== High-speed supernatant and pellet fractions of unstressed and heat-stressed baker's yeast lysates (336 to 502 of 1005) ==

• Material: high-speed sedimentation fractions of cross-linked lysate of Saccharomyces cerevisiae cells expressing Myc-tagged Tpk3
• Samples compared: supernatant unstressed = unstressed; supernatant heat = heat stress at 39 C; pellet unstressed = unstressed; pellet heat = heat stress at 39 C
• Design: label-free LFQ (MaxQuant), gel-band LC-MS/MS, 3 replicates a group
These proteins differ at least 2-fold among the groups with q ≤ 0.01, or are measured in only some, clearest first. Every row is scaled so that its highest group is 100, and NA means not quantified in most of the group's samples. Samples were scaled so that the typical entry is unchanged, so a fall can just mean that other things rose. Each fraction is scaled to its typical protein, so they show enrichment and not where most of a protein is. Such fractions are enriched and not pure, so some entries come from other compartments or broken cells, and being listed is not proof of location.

• NOC3, Nucleolar complex-associated protein 3 | supernatant unstressed = 16, supernatant heat = 14, pellet unstressed = 100, pellet heat = 64
• HCH1, Hsp90 co-chaperone HCH1 | supernatant unstressed = 65, supernatant heat = 100, pellet unstressed = NA, pellet heat = 18
• SPE3, Spermidine synthase SPE3 | supernatant unstressed = 100, supernatant heat = 94, pellet unstressed = NA, pellet heat = 19
• FPR1, FK506-binding protein 1 | supernatant unstressed = 100, supernatant heat = 90, pellet unstressed = 23, pellet heat = 17
• SSE2, Heat shock protein homolog SSE2 | supernatant unstressed = 20, supernatant heat = 76, pellet unstressed = NA, pellet heat = 100
• CDC28, Cyclin-dependent kinase 1 | supernatant unstressed = 20, supernatant heat = 16, pellet unstressed = 20, pellet heat = 100
• GCN20, Protein GCN20 | supernatant unstressed = 100, supernatant heat = 96, pellet unstressed = 13, pellet heat = 24
• MTR4, ATP-dependent RNA helicase DOB1 | supernatant unstressed = 16, supernatant heat = 19, pellet unstressed = 100, pellet heat = 38
• IMD4, Inosine-5'-monophosphate dehydrogenase 4 | supernatant unstressed = 100, supernatant heat = 86, pellet unstressed = 14, pellet heat = 13
• RPL14B/RPL14A, Large ribosomal subunit protein eL14B | supernatant unstressed = 100, supernatant heat = 87, pellet unstressed = 38, pellet heat = 14
• CDC48, Cell division control protein 48 | supernatant unstressed = 100, supernatant heat = 100, pellet unstressed = 24, pellet heat = 46
• YEF3, Elongation factor 3A | supernatant unstressed = 100, supernatant heat = 80, pellet unstressed = 44, pellet heat = 22
• ERG13, Hydroxymethylglutaryl-CoA synthase | supernatant unstressed = 100, supernatant heat = 91, pellet unstressed = 15, pellet heat = 22
• CCT4, T-complex protein 1 subunit delta | supernatant unstressed = 94, supernatant heat = 100, pellet unstressed = 17, pellet heat = 23
• MAS1, Mitochondrial-processing peptidase subunit beta | supernatant unstressed = 23, supernatant heat = 16, pellet unstressed = 16, pellet heat = 100
• CPA1, Carbamoyl phosphate synthase arginine-specific small chain | supernatant unstressed = 100, supernatant heat = 78, pellet unstressed = 15, pellet heat = 92
• RPL32, Large ribosomal subunit protein eL32 | supernatant unstressed = 100, supernatant heat = 87, pellet unstressed = 14, pellet heat = 14
• AMD1, AMP deaminase | supernatant unstressed = 86, supernatant heat = 100, pellet unstressed = NA, pellet heat = 17
• POM152, Nucleoporin POM152 | supernatant unstressed = 19, supernatant heat = 18, pellet unstressed = 100, pellet heat = 40
• RPT5, 26S proteasome regulatory subunit 6A | supernatant unstressed = 93, supernatant heat = 100, pellet unstressed = 12, pellet heat = 67
• RPL25, Large ribosomal subunit protein uL23 | supernatant unstressed = 100, supernatant heat = 81, pellet unstressed = 41, pellet heat = 16
• SOL4, 6-phosphogluconolactonase 4 | supernatant unstressed = 12, supernatant heat = 88, pellet unstressed = NA, pellet heat = 100
• PNO1, Pre-rRNA-processing protein PNO1 | supernatant unstressed = 28, supernatant heat = 19, pellet unstressed = 100, pellet heat = 72
• HFD1, Fatty aldehyde dehydrogenase HFD1 | supernatant unstressed = 20, supernatant heat = 28, pellet unstressed = 60, pellet heat = 100
• MAP1, Methionine aminopeptidase 1 | supernatant unstressed = 25, supernatant heat = 17, pellet unstressed = 18, pellet heat = 100
• ETR1, Enoyl-[acyl-carrier-protein] reductase, mitochondrial | supernatant unstressed = 23, supernatant heat = 23, pellet unstressed = NA, pellet heat = 100
• GCV2, Glycine dehydrogenase (decarboxylating), mitochondrial | supernatant unstressed = 100, supernatant heat = 91, pellet unstressed = NA, pellet heat = 17
• CDC33, Eukaryotic translation initiation factor 4E | supernatant unstressed = 99, supernatant heat = 100, pellet unstressed = 7, pellet heat = 12
• CYC8, General transcriptional corepressor CYC8 | supernatant unstressed = 97, supernatant heat = 100, pellet unstressed = 26, pellet heat = 15
• PRS1, Ribose-phosphate pyrophosphokinase 1 | supernatant unstressed = 100, supernatant heat = 89, pellet unstressed = 11, pellet heat = 28
• ADE3, C-1-tetrahydrofolate synthase, cytoplasmic | supernatant unstressed = 100, supernatant heat = 85, pellet unstressed = 21, pellet heat = 32
• GAS3, Probable 1,3-beta-glucanosyltransferase GAS3 | supernatant unstressed = 16, supernatant heat = 16, pellet unstressed = 100, pellet heat = 45
• ACT1, Actin | supernatant unstressed = 98, supernatant heat = 100, pellet unstressed = 28, pellet heat = 23
• YGR250C, Uncharacterized RNA-binding protein YGR250C | supernatant unstressed = NA, supernatant heat = 9, pellet unstressed = NA, pellet heat = 100
• RPG1, Eukaryotic translation initiation factor 3 subunit A | supernatant unstressed = 100, supernatant heat = 88, pellet unstressed = 31, pellet heat = 21
• TIF5, Eukaryotic translation initiation factor 5 | supernatant unstressed = 100, supernatant heat = 80, pellet unstressed = 28, pellet heat = 23
• GSY2, Glycogen [starch] synthase isoform 2 | supernatant unstressed = 19, supernatant heat = 30, pellet unstressed = NA, pellet heat = 100
• SER3, D-3-phosphoglycerate dehydrogenase 1 | supernatant unstressed = 100, supernatant heat = 92, pellet unstressed = NA, pellet heat = 13
• RFC2, Replication factor C subunit 2 | supernatant unstressed = 18, supernatant heat = 26, pellet unstressed = 100, pellet heat = 51
• MRPL17, Large ribosomal subunit protein mL46 | supernatant unstressed = 19, supernatant heat = 17, pellet unstressed = 100, pellet heat = 85
• RPN6, 26S proteasome regulatory subunit RPN6 | supernatant unstressed = 97, supernatant heat = 100, pellet unstressed = 17, pellet heat = 18
• RLI1, Translation initiation factor RLI1 | supernatant unstressed = 99, supernatant heat = 100, pellet unstressed = 44, pellet heat = 26
• RPL36B, Large ribosomal subunit protein eL36B | supernatant unstressed = 100, supernatant heat = 98, pellet unstressed = 27, pellet heat = 11
• FAA1, Long-chain-fatty-acid--CoA ligase 1 | supernatant unstressed = 83, supernatant heat = 100, pellet unstressed = 20, pellet heat = 31
• NOP13, Nucleolar protein 13 | supernatant unstressed = 12, supernatant heat = 18, pellet unstressed = 100, pellet heat = 63
• RPL34A/RPL34B, Large ribosomal subunit protein eL34A | supernatant unstressed = 100, supernatant heat = 78, pellet unstressed = 44, pellet heat = 14
• NQM1, Transaldolase NQM1 | supernatant unstressed = NA, supernatant heat = 19, pellet unstressed = NA, pellet heat = 100
• YPR127W, Putative pyridoxal reductase | supernatant unstressed = 19, supernatant heat = 34, pellet unstressed = NA, pellet heat = 100
• SIS1, Protein SIS1 | supernatant unstressed = 15, supernatant heat = 36, pellet unstressed = 20, pellet heat = 100
• HOM6, Homoserine dehydrogenase | supernatant unstressed = 100, supernatant heat = 91, pellet unstressed = NA, pellet heat = 16
• GCD6, Translation initiation factor eIF2B subunit epsilon | supernatant unstressed = 100, supernatant heat = 87, pellet unstressed = NA, pellet heat = 24
• RPL43B/RPL43A, Large ribosomal subunit protein eL43B | supernatant unstressed = 99, supernatant heat = 100, pellet unstressed = 42, pellet heat = 15
• NUP82, Nucleoporin NUP82 | supernatant unstressed = 26, supernatant heat = 23, pellet unstressed = 100, pellet heat = 79
• TPD3, Protein phosphatase PP2A regulatory subunit A | supernatant unstressed = 100, supernatant heat = 93, pellet unstressed = 31, pellet heat = 18
• RPS4B/RPS4A, Small ribosomal subunit protein eS4B | supernatant unstressed = 100, supernatant heat = 90, pellet unstressed = 31, pellet heat = 20
• PIM1, Lon protease homolog, mitochondrial | supernatant unstressed = 83, supernatant heat = 100, pellet unstressed = 25, pellet heat = 19
• SSH1, Sec sixty-one protein homolog | supernatant unstressed = 23, supernatant heat = 21, pellet unstressed = 100, pellet heat = 40
• ZUO1, Zuotin | supernatant unstressed = 100, supernatant heat = 72, pellet unstressed = 18, pellet heat = 11
• NUP84, Nucleoporin NUP84 | supernatant unstressed = 20, supernatant heat = 17, pellet unstressed = 100, pellet heat = 37
• TPK3, cAMP-dependent protein kinase type 3 | supernatant unstressed = 29, supernatant heat = 24, pellet unstressed = 32, pellet heat = 100
• HSP30, 30 kDa heat shock protein | supernatant unstressed = NA, supernatant heat = 10, pellet unstressed = NA, pellet heat = 100
• RPT6, 26S proteasome regulatory subunit 8 homolog | supernatant unstressed = 65, supernatant heat = 64, pellet unstressed = 21, pellet heat = 100
• RPL26B, Large ribosomal subunit protein uL24B | supernatant unstressed = 100, supernatant heat = 99, pellet unstressed = 39, pellet heat = 18
• RPL13B, Large ribosomal subunit protein eL13B | supernatant unstressed = 100, supernatant heat = 82, pellet unstressed = 68, pellet heat = 24
• CDS1, Phosphatidate cytidylyltransferase | supernatant unstressed = 87, supernatant heat = 100, pellet unstressed = 25, pellet heat = 18
• LSP1, Sphingolipid long chain base-responsive protein LSP1 | supernatant unstressed = 25, supernatant heat = 34, pellet unstressed = 100, pellet heat = 79
• RPS6B/RPS6A, Small ribosomal subunit protein eS6B | supernatant unstressed = 100, supernatant heat = 93, pellet unstressed = 41, pellet heat = 20
• MAK5, ATP-dependent RNA helicase MAK5 | supernatant unstressed = 17, supernatant heat = 17, pellet unstressed = 100, pellet heat = 45
• EMW1, Essential for maintenance of the cell wall protein 1 | supernatant unstressed = 26, supernatant heat = 14, pellet unstressed = 29, pellet heat = 100
• HOG1, Mitogen-activated protein kinase HOG1 | supernatant unstressed = 84, supernatant heat = 100, pellet unstressed = NA, pellet heat = 15
• RPC40, DNA-directed RNA polymerases I and III subunit RPAC1 | supernatant unstressed = 26, supernatant heat = 24, pellet unstressed = 92, pellet heat = 100
• RPL8B, Large ribosomal subunit protein eL8B | supernatant unstressed = 100, supernatant heat = 87, pellet unstressed = 29, pellet heat = 16
• TCB1, Tricalbin-1 | supernatant unstressed = 19, supernatant heat = 21, pellet unstressed = 100, pellet heat = 48
• RPL20B/RPL20A, Large ribosomal subunit protein eL20B | supernatant unstressed = 100, supernatant heat = 91, pellet unstressed = 42, pellet heat = 20
• ARC35, Actin-related protein 2/3 complex subunit 2 | supernatant unstressed = 92, supernatant heat = 100, pellet unstressed = 17, pellet heat = 53
• SUB2, ATP-dependent RNA helicase SUB2 | supernatant unstressed = 100, supernatant heat = 95, pellet unstressed = 20, pellet heat = 17
• YBT1, ATP-dependent bile acid permease | supernatant unstressed = 100, supernatant heat = 89, pellet unstressed = 20, pellet heat = 24
• FAS2, Fatty acid synthase subunit alpha | supernatant unstressed = 100, supernatant heat = 88, pellet unstressed = 29, pellet heat = 33
• NUP57, Nucleoporin NUP57 | supernatant unstressed = 25, supernatant heat = 12, pellet unstressed = 100, pellet heat = 39
• PRT1, Eukaryotic translation initiation factor 3 subunit B | supernatant unstressed = 100, supernatant heat = 93, pellet unstressed = 66, pellet heat = 26
• CDC11, Cell division control protein 11 | supernatant unstressed = 19, supernatant heat = 22, pellet unstressed = 100, pellet heat = 45
• CYS3, Cystathionine gamma-lyase | supernatant unstressed = 100, supernatant heat = 92, pellet unstressed = NA, pellet heat = 30
• RIX1, Pre-rRNA-processing protein RIX1 | supernatant unstressed = 24, supernatant heat = 25, pellet unstressed = 100, pellet heat = 45
• HEM15, Ferrochelatase, mitochondrial | supernatant unstressed = 30, supernatant heat = 24, pellet unstressed = NA, pellet heat = 100
• AHA1, Hsp90 co-chaperone AHA1 | supernatant unstressed = 39, supernatant heat = 100, pellet unstressed = 12, pellet heat = 23
• PRB1, Cerevisin | supernatant unstressed = 19, supernatant heat = 30, pellet unstressed = NA, pellet heat = 100
• DIP2, U3 small nucleolar RNA-associated protein 12 | supernatant unstressed = 13, supernatant heat = 19, pellet unstressed = 100, pellet heat = 48
• RPL24B, Large ribosomal subunit protein eL24B | supernatant unstressed = 93, supernatant heat = 100, pellet unstressed = 16, pellet heat = 15
• SRV2, Adenylyl cyclase-associated protein | supernatant unstressed = 100, supernatant heat = 90, pellet unstressed = 54, pellet heat = 14
• NUP120, Nucleoporin NUP120 | supernatant unstressed = 29, supernatant heat = 21, pellet unstressed = 100, pellet heat = 59
• STT3, Dolichyl-diphosphooligosaccharide--protein glycosyltransferase subunit STT3 | supernatant unstressed = 24, supernatant heat = 26, pellet unstressed = 100, pellet heat = 40
• CMK2, Calcium/calmodulin-dependent protein kinase II | supernatant unstressed = 25, supernatant heat = 32, pellet unstressed = NA, pellet heat = 100
• RPS24B/RPS24A, Small ribosomal subunit protein eS24B | supernatant unstressed = 100, supernatant heat = 94, pellet unstressed = 65, pellet heat = 24
• RPL16A, Large ribosomal subunit protein uL13A | supernatant unstressed = 100, supernatant heat = 82, pellet unstressed = 57, pellet heat = 23
• GAR1, H/ACA ribonucleoprotein complex subunit GAR1 | supernatant unstressed = NA, supernatant heat = 12, pellet unstressed = 100, pellet heat = 50
• VPH1, V-type proton ATPase subunit a, vacuolar isoform | supernatant unstressed = 100, supernatant heat = 86, pellet unstressed = 21, pellet heat = 15
• SYP1, Suppressor of yeast profilin deletion | supernatant unstressed = 24, supernatant heat = 37, pellet unstressed = 100, pellet heat = 43
• DYS1, Deoxyhypusine synthase | supernatant unstressed = 100, supernatant heat = 92, pellet unstressed = 84, pellet heat = 16
• YMR196W, Uncharacterized protein YMR196W | supernatant unstressed = 21, supernatant heat = 44, pellet unstressed = NA, pellet heat = 100
• BFR1, Nuclear segregation protein BFR1 | supernatant unstressed = 89, supernatant heat = 100, pellet unstressed = 20, pellet heat = 24
• AFG3, Mitochondrial inner membrane m-AAA protease component YTA10 | supernatant unstressed = 16, supernatant heat = 19, pellet unstressed = 100, pellet heat = 34
• NOP7, Pescadillo homolog | supernatant unstressed = 25, supernatant heat = 24, pellet unstressed = 100, pellet heat = 50
• RPT2, 26S proteasome regulatory subunit 4 homolog | supernatant unstressed = 85, supernatant heat = 100, pellet unstressed = 29, pellet heat = 40
• NSP1, Nucleoporin NSP1 | supernatant unstressed = 18, supernatant heat = 18, pellet unstressed = 100, pellet heat = 40
• AMS1, Alpha-mannosidase | supernatant unstressed = NA, supernatant heat = 19, pellet unstressed = 46, pellet heat = 100
• VMA5, V-type proton ATPase subunit C | supernatant unstressed = 100, supernatant heat = 60, pellet unstressed = 9, pellet heat = 28
• RPL17A, Large ribosomal subunit protein uL22A | supernatant unstressed = 100, supernatant heat = 91, pellet unstressed = 44, pellet heat = 19
• GPD2, Glycerol-3-phosphate dehydrogenase [NAD(+)] 2, mitochondrial | supernatant unstressed = 91, supernatant heat = 100, pellet unstressed = NA, pellet heat = 22
• RPS7B, Small ribosomal subunit protein eS7B | supernatant unstressed = 100, supernatant heat = 78, pellet unstressed = 42, pellet heat = 19
• TMA108, Protein TMA108 | supernatant unstressed = 100, supernatant heat = 94, pellet unstressed = NA, pellet heat = 24
• GGC1, Mitochondrial GTP/GDP carrier protein 1 | supernatant unstressed = 100, supernatant heat = 82, pellet unstressed = 42, pellet heat = 12
• UGA1, 4-aminobutyrate aminotransferase | supernatant unstressed = 28, supernatant heat = 30, pellet unstressed = NA, pellet heat = 100
• YIL108W, Putative zinc metalloproteinase YIL108W | supernatant unstressed = NA, supernatant heat = 16, pellet unstressed = 43, pellet heat = 100
• PRE3, Proteasome subunit beta type-1 | supernatant unstressed = 27, supernatant heat = 25, pellet unstressed = NA, pellet heat = 100
• TCP1, T-complex protein 1 subunit alpha | supernatant unstressed = 100, supernatant heat = 96, pellet unstressed = 18, pellet heat = 26
• GRE3, NADPH-dependent aldose reductase GRE3 | supernatant unstressed = 26, supernatant heat = 100, pellet unstressed = NA, pellet heat = 55
• RIP1, Cytochrome b-c1 complex subunit Rieske, mitochondrial | supernatant unstressed = 35, supernatant heat = 25, pellet unstressed = NA, pellet heat = 100
• MRPS17, Small ribosomal subunit protein uS17m | supernatant unstressed = 14, supernatant heat = NA, pellet unstressed = 77, pellet heat = 100
• RPS8B/RPS8A, Small ribosomal subunit protein eS8B | supernatant unstressed = 100, supernatant heat = 86, pellet unstressed = 45, pellet heat = 23
• HHT1, Histone H3 | supernatant unstressed = 29, supernatant heat = 24, pellet unstressed = 100, pellet heat = 77
• RSM7, Small ribosomal subunit protein uS7m | supernatant unstressed = 25, supernatant heat = 32, pellet unstressed = 59, pellet heat = 100
• RIX7, Ribosome biogenesis ATPase RIX7 | supernatant unstressed = 16, supernatant heat = 16, pellet unstressed = 100, pellet heat = 45
• GTT1, Glutathione S-transferase 1 | supernatant unstressed = 25, supernatant heat = 22, pellet unstressed = NA, pellet heat = 100
• NCE103, Carbonic anhydrase | supernatant unstressed = 17, supernatant heat = 51, pellet unstressed = NA, pellet heat = 100
• OPI10, Protein OPI10 | supernatant unstressed = 18, supernatant heat = 100, pellet unstressed = NA, pellet heat = NA
• SUR7, Protein SUR7 | supernatant unstressed = 17, supernatant heat = 20, pellet unstressed = 100, pellet heat = 77
• RTT10, tRNA (34-2'-O)-methyltransferase regulator RTT10 | supernatant unstressed = 32, supernatant heat = 26, pellet unstressed = NA, pellet heat = 100
• RPL6B, Large ribosomal subunit protein eL6B | supernatant unstressed = 100, supernatant heat = 90, pellet unstressed = 74, pellet heat = 25
• RPL3, Large ribosomal subunit protein uL3 | supernatant unstressed = 100, supernatant heat = 90, pellet unstressed = 41, pellet heat = 25
• EFT1, Elongation factor 2 | supernatant unstressed = 100, supernatant heat = 82, pellet unstressed = 45, pellet heat = 31
• TOM70, Mitochondrial import receptor subunit TOM70 | supernatant unstressed = 100, supernatant heat = 85, pellet unstressed = 17, pellet heat = 19
• DST1, Transcription elongation factor S-II | supernatant unstressed = 28, supernatant heat = 30, pellet unstressed = 100, pellet heat = 46
• SDS24, Protein SDS24 | supernatant unstressed = 22, supernatant heat = 93, pellet unstressed = NA, pellet heat = 100
• QRI1, UDP-N-acetylglucosamine pyrophosphorylase | supernatant unstressed = 100, supernatant heat = 100, pellet unstressed = NA, pellet heat = 22
• RIO2, Serine/threonine-protein kinase RIO2 | supernatant unstressed = 34, supernatant heat = 27, pellet unstressed = NA, pellet heat = 100
• ODC2, Mitochondrial 2-oxodicarboxylate carrier 2 | supernatant unstressed = 49, supernatant heat = 47, pellet unstressed = 100, pellet heat = 31
• RSM23, Small ribosomal subunit protein mS29 | supernatant unstressed = 29, supernatant heat = 28, pellet unstressed = 70, pellet heat = 100
• DBP5, ATP-dependent RNA helicase DBP5 | supernatant unstressed = 100, supernatant heat = 87, pellet unstressed = 29, pellet heat = 9
• NNR2, ATP-dependent (S)-NAD(P)H-hydrate dehydratase | supernatant unstressed = 26, supernatant heat = 71, pellet unstressed = NA, pellet heat = 100
• RPS18B/RPS18A, Small ribosomal subunit protein uS13B | supernatant unstressed = 100, supernatant heat = 96, pellet unstressed = 48, pellet heat = 28
• RPS11B/RPS11A, Small ribosomal subunit protein uS17B | supernatant unstressed = 100, supernatant heat = 96, pellet unstressed = 53, pellet heat = 26
• FUN12, Eukaryotic translation initiation factor 5B | supernatant unstressed = 100, supernatant heat = 82, pellet unstressed = 60, pellet heat = 25
• RPL21A, Large ribosomal subunit protein eL21A | supernatant unstressed = 100, supernatant heat = 92, pellet unstressed = 64, pellet heat = 29
• ERG9, Squalene synthase ERG9 | supernatant unstressed = 99, supernatant heat = 100, pellet unstressed = 38, pellet heat = 31
• OLE1, Acyl-CoA desaturase 1 | supernatant unstressed = 100, supernatant heat = 89, pellet unstressed = 72, pellet heat = 18
• GCD11, Eukaryotic translation initiation factor 2 subunit gamma | supernatant unstressed = 100, supernatant heat = 90, pellet unstressed = 32, pellet heat = 35
• ERO1, Endoplasmic oxidoreductin-1 | supernatant unstressed = 27, supernatant heat = 100, pellet unstressed = NA, pellet heat = NA
• FES1, Hsp70 nucleotide exchange factor FES1 | supernatant unstressed = 23, supernatant heat = 100, pellet unstressed = NA, pellet heat = NA
• DCS1, m7GpppX diphosphatase | supernatant unstressed = 28, supernatant heat = 34, pellet unstressed = NA, pellet heat = 100
• PRO3, Pyrroline-5-carboxylate reductase | supernatant unstressed = 100, supernatant heat = 96, pellet unstressed = 45, pellet heat = 25
• RPS20, Small ribosomal subunit protein uS10 | supernatant unstressed = 100, supernatant heat = 96, pellet unstressed = 59, pellet heat = 28
• RTN1, Reticulon-like protein 1 | supernatant unstressed = 91, supernatant heat = 100, pellet unstressed = 39, pellet heat = 26
• RRB1, Ribosome assembly protein RRB1 | supernatant unstressed = 36, supernatant heat = 31, pellet unstressed = 100, pellet heat = 50
• TSL1, Trehalose synthase complex regulatory subunit TSL1 | supernatant unstressed = 28, supernatant heat = 92, pellet unstressed = 70, pellet heat = 100
• RRP4, Exosome complex component RRP4 | supernatant unstressed = 24, supernatant heat = 27, pellet unstressed = 100, pellet heat = 56
• TUP1, General transcriptional corepressor TUP1 | supernatant unstressed = 100, supernatant heat = 84, pellet unstressed = 54, pellet heat = 17
• FAS1, Fatty acid synthase subunit beta | supernatant unstressed = 100, supernatant heat = 85, pellet unstressed = 35, pellet heat = 36
• CLU1, Clustered mitochondria protein 1 | supernatant unstressed = 100, supernatant heat = 86, pellet unstressed = 39, pellet heat = 32
• PNC1, Nicotinamidase | supernatant unstressed = 32, supernatant heat = 80, pellet unstressed = NA, pellet heat = 100
• PET9, ADP,ATP carrier protein 2 | supernatant unstressed = 100, supernatant heat = 95, pellet unstressed = 63, pellet heat = 25
• ARP3, Actin-related protein 3 | supernatant unstressed = 84, supernatant heat = 93, pellet unstressed = 28, pellet heat = 100
• ALO1, D-arabinono-1,4-lactone oxidase | supernatant unstressed = 99, supernatant heat = 100, pellet unstressed = NA, pellet heat = 31
• RPL33A, Large ribosomal subunit protein eL33A | supernatant unstressed = 100, supernatant heat = 85, pellet unstressed = 62, pellet heat = 25
• MRP51, Small ribosomal subunit protein bS1m | supernatant unstressed = 39, supernatant heat = 30, pellet unstressed = NA, pellet heat = 100
• RPS14A, Small ribosomal subunit protein uS11A | supernatant unstressed = 100, supernatant heat = 96, pellet unstressed = 65, pellet heat = 31
• MRPS5, Small ribosomal subunit protein uS5m | supernatant unstressed = 28, supernatant heat = 21, pellet unstressed = 43, pellet heat = 100
• RPD3, Histone deacetylase RPD3 | supernatant unstressed = 40, supernatant heat = 27, pellet unstressed = NA, pellet heat = 100